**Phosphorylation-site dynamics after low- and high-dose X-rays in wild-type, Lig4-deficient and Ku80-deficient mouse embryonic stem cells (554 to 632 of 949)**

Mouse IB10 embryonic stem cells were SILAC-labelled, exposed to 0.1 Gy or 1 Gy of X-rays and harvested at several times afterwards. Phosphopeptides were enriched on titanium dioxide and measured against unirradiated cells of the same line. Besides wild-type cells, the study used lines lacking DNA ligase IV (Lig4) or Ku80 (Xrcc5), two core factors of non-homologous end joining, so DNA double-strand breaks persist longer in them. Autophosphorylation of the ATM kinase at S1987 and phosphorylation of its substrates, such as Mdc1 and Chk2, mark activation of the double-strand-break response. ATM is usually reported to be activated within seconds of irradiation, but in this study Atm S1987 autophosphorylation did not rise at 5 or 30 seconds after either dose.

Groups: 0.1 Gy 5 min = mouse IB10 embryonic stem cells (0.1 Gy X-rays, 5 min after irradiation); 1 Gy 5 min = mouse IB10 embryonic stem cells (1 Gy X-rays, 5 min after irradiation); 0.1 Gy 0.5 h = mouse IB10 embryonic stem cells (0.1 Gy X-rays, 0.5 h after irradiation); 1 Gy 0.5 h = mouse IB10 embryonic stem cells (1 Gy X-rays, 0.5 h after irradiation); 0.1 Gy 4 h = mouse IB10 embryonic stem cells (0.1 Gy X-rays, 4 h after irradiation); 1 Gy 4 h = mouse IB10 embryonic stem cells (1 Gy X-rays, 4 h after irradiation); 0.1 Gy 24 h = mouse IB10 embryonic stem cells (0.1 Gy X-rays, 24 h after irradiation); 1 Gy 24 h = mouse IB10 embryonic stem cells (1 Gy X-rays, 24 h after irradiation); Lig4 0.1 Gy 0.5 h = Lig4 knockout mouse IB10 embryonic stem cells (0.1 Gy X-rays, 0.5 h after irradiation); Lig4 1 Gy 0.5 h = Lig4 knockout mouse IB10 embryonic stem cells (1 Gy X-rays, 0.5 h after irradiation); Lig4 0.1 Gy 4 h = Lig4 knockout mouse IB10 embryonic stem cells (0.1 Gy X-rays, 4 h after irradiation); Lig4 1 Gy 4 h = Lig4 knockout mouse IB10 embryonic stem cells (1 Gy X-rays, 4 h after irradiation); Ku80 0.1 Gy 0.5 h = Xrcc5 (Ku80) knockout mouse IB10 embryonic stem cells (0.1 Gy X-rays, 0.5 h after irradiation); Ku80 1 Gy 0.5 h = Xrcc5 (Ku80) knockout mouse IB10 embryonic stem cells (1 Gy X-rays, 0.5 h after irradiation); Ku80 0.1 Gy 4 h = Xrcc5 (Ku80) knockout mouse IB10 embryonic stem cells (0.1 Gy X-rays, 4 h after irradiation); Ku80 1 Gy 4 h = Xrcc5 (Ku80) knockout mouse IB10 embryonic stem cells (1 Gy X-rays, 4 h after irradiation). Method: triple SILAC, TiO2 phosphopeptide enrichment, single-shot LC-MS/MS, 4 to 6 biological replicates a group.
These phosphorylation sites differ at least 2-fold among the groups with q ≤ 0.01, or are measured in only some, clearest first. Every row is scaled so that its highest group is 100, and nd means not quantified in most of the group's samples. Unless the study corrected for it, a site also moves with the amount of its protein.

gene_name,site,protein_id,protein_name,0.1 Gy 5 min,1 Gy 5 min,0.1 Gy 0.5 h,1 Gy 0.5 h,0.1 Gy 4 h,1 Gy 4 h,0.1 Gy 24 h,1 Gy 24 h,Lig4 0.1 Gy 0.5 h,Lig4 1 Gy 0.5 h,Lig4 0.1 Gy 4 h,Lig4 1 Gy 4 h,Ku80 0.1 Gy 0.5 h,Ku80 1 Gy 0.5 h,Ku80 0.1 Gy 4 h,Ku80 1 Gy 4 h
Flnc,S2201,UID30483,Filamin-C,46,43,35,36,44,43,51,57,68,70,71,92,100,74,81,81
Utp14b,S443,UID96551,U3 small nucleolar RNA-associated protein 14 homolog B,90,100,59,58,63,66,92,74,60,56,nd,nd,73,41,nd,nd
Utp14b,T440,UID133384,U3 small nucleolar RNA-associated protein 14 homolog B,90,100,60,59,63,66,93,74,60,56,nd,nd,73,41,nd,nd
Trp53bp1,S563,UID78428,Tumor suppressor p53-binding protein 1,nd,nd,25,100,nd,nd,nd,nd,nd,nd,nd,nd,nd,nd,nd,nd
Usp36,S75,UID13022,Ubiquitin carboxyl-terminal hydrolase 36,100,88,65,67,nd,nd,66,60,59,71,54,41,59,58,57,43
Nop56,T568,UID136752,Nucleolar protein 56,63,70,64,55,71,78,60,71,100,71,72,33,69,63,56,46
Cdv3,T205,UID56984,Protein CDV3,nd,nd,nd,nd,nd,nd,82,87,93,100,77,38,86,85,66,51
Camk2d,S315,UID72701,Calcium/calmodulin-dependent protein kinase type II subunit delta,nd,nd,62,100,nd,nd,31,51,nd,nd,nd,nd,nd,nd,nd,nd
Pola2,T127,UID137302,DNA polymerase alpha subunit B,37,34,47,42,67,64,42,66,nd,nd,nd,nd,nd,nd,64,100
Eya3,T222,UID63275,Eyes absent homolog,nd,nd,nd,nd,nd,nd,45,59,62,64,79,100,64,58,87,96
Ccno,S11,UID87888,Cyclin-O,30,35,87,100,86,87,59,85,nd,nd,nd,nd,71,78,69,67
Ep400,T849,UID133818,E1A-binding protein p400,64,100,34,39,55,50,47,47,64,43,56,83,47,61,55,82
Ksr1,T256,UID135804,Kinase suppressor of Ras 1,56,60,65,70,61,66,39,50,88,82,81,85,75,87,98,100
Rictor,S1155,UID120668,Rapamycin-insensitive companion of mTOR,58,50,100,78,86,91,90,94,nd,nd,nd,nd,49,56,64,55
Kif18b,S499,UID35994,Kinesin-like protein KIF18B,66,67,51,55,57,89,61,77,76,53,46,98,72,66,85,100
Trp53bp1,S530,UID78440,Tumor suppressor p53-binding protein 1,54,54,68,100,64,70,54,63,49,73,60,82,58,65,66,58
Cabin1,T2123,UID131134,,nd,nd,29,37,96,61,nd,nd,nd,nd,nd,nd,65,45,94,100
Trp53bp1,S716,UID78379,Tumor suppressor p53-binding protein 1,57,51,93,100,76,85,53,58,51,50,54,52,63,52,45,40
Utf1,T61,UID138796,Undifferentiated embryonic cell transcription factor 1,nd,nd,nd,nd,nd,nd,nd,nd,100,99,93,45,83,92,77,52
Plec,S4248,UID116076,Plectin,44,42,36,42,42,50,46,44,100,64,nd,nd,99,96,75,98
Znf609,S467,UID52272,Zinc finger protein 609,57,64,54,48,45,44,100,84,47,54,nd,nd,nd,nd,nd,nd
UID70769,S31,UID70769,UPF0488 protein C8orf33 homolog,82,86,86,88,59,87,100,88,38,60,65,63,nd,nd,nd,nd
Hnrnpc,S216,UID34319,Heterogeneous nuclear ribonucleoproteins C1/C2,72,86,100,88,90,93,87,92,75,71,71,48,73,77,59,51
Lrba,S1248,UID95592,Lipopolysaccharide-responsive and beige-like anchor protein,93,100,56,56,54,63,91,65,41,41,37,49,47,47,nd,nd
Gm10073,S104,UID24823,60S acidic ribosomal protein P1,92,100,54,63,71,71,53,48,48,44,42,57,52,45,53,53
Atrx,S590,UID83335,Transcriptional regulator ATRX,47,50,90,100,64,71,47,69,78,68,61,69,61,64,53,55
Sgta,S307,UID51399,Small glutamine-rich tetratricopeptide repeat-containing protein alpha,57,47,43,42,64,60,86,69,nd,nd,66,75,62,68,79,100
Nav1,S759,UID180825,Neuron navigator 1,nd,nd,nd,nd,44,66,100,75,46,45,61,38,50,42,36,37
Rbm14,S523,UID123203,RNA-binding protein 14,nd,nd,nd,nd,nd,nd,22,23,41,49,44,62,32,39,60,100
Trp53bp1,S719,UID78380,Tumor suppressor p53-binding protein 1,57,51,93,100,76,85,53,58,53,50,54,53,61,52,46,43
Rbmxl1,S88,UID53954,"RNA binding motif protein, X-linked-like-1",91,100,67,74,79,94,92,89,73,69,46,42,69,73,65,62
Mark3,S583,UID37800,MAP/microtubule affinity-regulating kinase 3,nd,nd,nd,nd,nd,nd,50,51,88,78,85,100,72,69,82,83
Map7,T322,UID132083,Ensconsin,69,75,74,62,59,45,100,81,71,58,nd,nd,57,56,nd,nd
Khdrbs1,S35,UID106656,"KH domain-containing, RNA-binding, signal transduction-associated protein 1",nd,nd,nd,nd,nd,nd,nd,nd,100,83,78,36,78,80,73,55
Clspn,S816,UID89618,Claspin,71,73,92,76,81,100,91,77,45,48,73,64,47,40,68,51
Tjp2,S140,UID127192,Tight junction protein ZO-2,nd,nd,100,86,72,62,nd,nd,49,63,62,48,64,56,62,52
Zfp462,S617,UID13494,,67,72,nd,nd,nd,nd,87,61,63,100,64,40,59,97,48,43
Ptbp1,S411,UID46437,,nd,nd,nd,nd,nd,nd,30,41,nd,nd,57,100,58,67,60,80
Mprip,T295,UID134011,Myosin phosphatase Rho-interacting protein,nd,nd,37,39,43,49,nd,nd,66,61,64,94,nd,nd,64,100
Npm1,S216,UID111487,Nucleophosmin,57,54,64,59,67,64,nd,nd,87,92,79,39,88,100,59,44
Tmpo,S361,UID119120,"Lamina-associated polypeptide 2, isoforms beta/delta/epsilon/gamma",87,100,81,67,79,68,81,83,100,90,86,39,77,74,80,60
Bclaf1,S521,UID71751,Bcl-2-associated transcription factor 1,58,59,51,72,49,57,49,54,58,68,68,80,56,69,86,100
Dlgap5,T65,UID128180,Disks large-associated protein 5,nd,nd,nd,nd,nd,nd,100,98,nd,nd,nd,nd,nd,nd,57,37
Ash2l,S7,UID12082,,40,43,40,36,100,79,31,35,nd,nd,nd,nd,nd,nd,nd,nd
Pdcd4,S76,UID44475,Programmed cell death protein 4,97,100,nd,nd,nd,nd,nd,nd,33,41,36,32,37,33,41,37
Adnp,S98,UID9544,Activity-dependent neuroprotector homeobox protein,nd,nd,91,99,100,50,71,87,86,88,83,47,91,93,83,48
Alpl,S110,UID10404,"Alkaline phosphatase, tissue-nonspecific isozyme",83,70,68,57,56,51,53,42,77,77,87,100,61,65,70,81
Nup133,T28,UID136911,Nuclear pore complex protein Nup133,66,73,83,66,100,92,49,51,69,56,69,30,66,53,57,41
Mybbp1a,S1160,UID109770,Myb-binding protein 1A,46,48,44,46,47,42,44,49,50,45,49,46,52,100,48,46
Cenpc,S154,UID88509,Centromere protein C,nd,nd,nd,nd,nd,nd,49,60,65,75,82,100,69,46,84,84
Tlk2,S117,UID83995,Serine/threonine-protein kinase tousled-like 2,70,80,64,55,54,51,100,93,52,33,47,42,nd,nd,30,24
Bod1l,S2898,UID15518,,nd,nd,98,100,63,74,nd,nd,nd,nd,nd,nd,67,62,44,39
Ncoa3,S214,UID5377,Nuclear receptor coactivator 3,34,33,57,55,69,47,70,81,94,82,93,81,95,100,81,78
Senp3,T170,UID140142,Sentrin-specific protease 3,32,30,30,35,47,45,31,46,42,41,nd,nd,39,100,45,55
Map3k7,S454,UID108266,Mitogen-activated protein kinase kinase kinase 7,59,57,95,74,73,67,66,82,75,100,nd,nd,65,67,65,46
Akap12,S270,UID80878,A-kinase anchor protein 12,54,68,45,43,46,60,100,46,38,37,41,44,41,39,43,43
Mcm3,S701,UID38003,DNA replication licensing factor MCM3,nd,nd,nd,nd,nd,nd,100,81,55,72,nd,nd,50,50,40,30
Ctdp1,S814,UID19561,RNA polymerase II subunit A C-terminal domain phosphatase,nd,nd,nd,nd,nd,nd,nd,nd,38,90,32,67,33,100,38,67
Dhx29,S27,UID21797,ATP-dependent RNA helicase Dhx29,nd,nd,82,38,27,43,100,54,31,33,nd,nd,nd,nd,34,24
Ncapg,S965,UID94339,,68,89,73,65,46,54,100,77,47,49,nd,nd,49,49,nd,nd
Elmsan1,T696,UID133100,,nd,nd,68,59,nd,nd,100,82,62,56,44,35,73,71,43,40
Pnisr,S726,UID6819,Arginine/serine-rich protein PNISR,50,43,47,45,56,45,38,51,nd,nd,nd,nd,nd,nd,84,100
Iws1,T672,UID128605,Protein IWS1 homolog,55,78,40,44,55,54,100,80,nd,nd,70,99,61,55,75,95
Foxk1,S402,UID101342,Forkhead box protein K1,53,52,84,100,82,72,38,50,92,78,66,97,77,76,71,62
Rangap1,S430,UID113370,Ran GTPase-activating protein 1,80,69,nd,82,100,59,87,89,86,82,77,46,83,79,68,50
Cxadr,S323,UID19825,Coxsackievirus and adenovirus receptor homolog,72,98,nd,nd,nd,nd,100,54,31,34,nd,nd,nd,nd,28,26
Brca2,S3151,UID86382,Breast cancer type 2 susceptibility protein homolog,43,43,nd,nd,76,73,35,50,74,63,76,100,58,42,nd,nd
Nup35,S66,UID103288,Nucleoporin NUP53,nd,nd,nd,nd,nd,nd,74,90,100,98,91,36,89,82,79,68
Fzr1,S36,UID101625,Fizzy-related protein homolog,40,36,59,63,76,78,43,50,nd,nd,91,100,59,59,54,61
Pml,S609,UID45569,Protein PML,55,53,68,61,74,100,86,82,51,56,53,63,59,49,53,50
Synrg,S1090,UID48115,Synergin gamma,38,34,nd,nd,nd,nd,86,100,71,77,nd,nd,64,66,73,63
Arhgap12,S211,UID71979,,87,87,80,72,54,49,95,100,nd,nd,nd,nd,nd,nd,nd,nd
Lad1,S328,UID36405,Ladinin-1,76,50,99,100,85,52,74,52,44,47,53,45,64,60,53,38
Nup35,T106,UID134933,Nucleoporin NUP53,66,69,73,68,76,59,64,74,100,82,77,33,87,69,64,56
Tarbp2,S141,UID91083,RISC-loading complex subunit TARBP2,nd,100,86,90,83,61,85,88,87,82,69,47,85,91,75,55
Ndc1,S470,UID110379,Nucleoporin NDC1,71,71,78,74,89,67,73,82,100,91,83,41,85,80,69,50
Pdha1,S232,UID40510,"Pyruvate dehydrogenase E1 component subunit alpha, somatic form, mitochondrial",79,100,55,53,48,77,61,56,64,58,43,43,73,67,56,50
Zdhhc5,S621,UID53812,Palmitoyltransferase ZDHHC5,84,100,72,65,40,65,nd,nd,50,45,46,46,47,54,43,43
Zscan4b,S383,UID4580,Zinc finger and SCAN domain containing protein 4F,nd,nd,nd,nd,nd,nd,nd,nd,56,53,41,39,77,100,67,49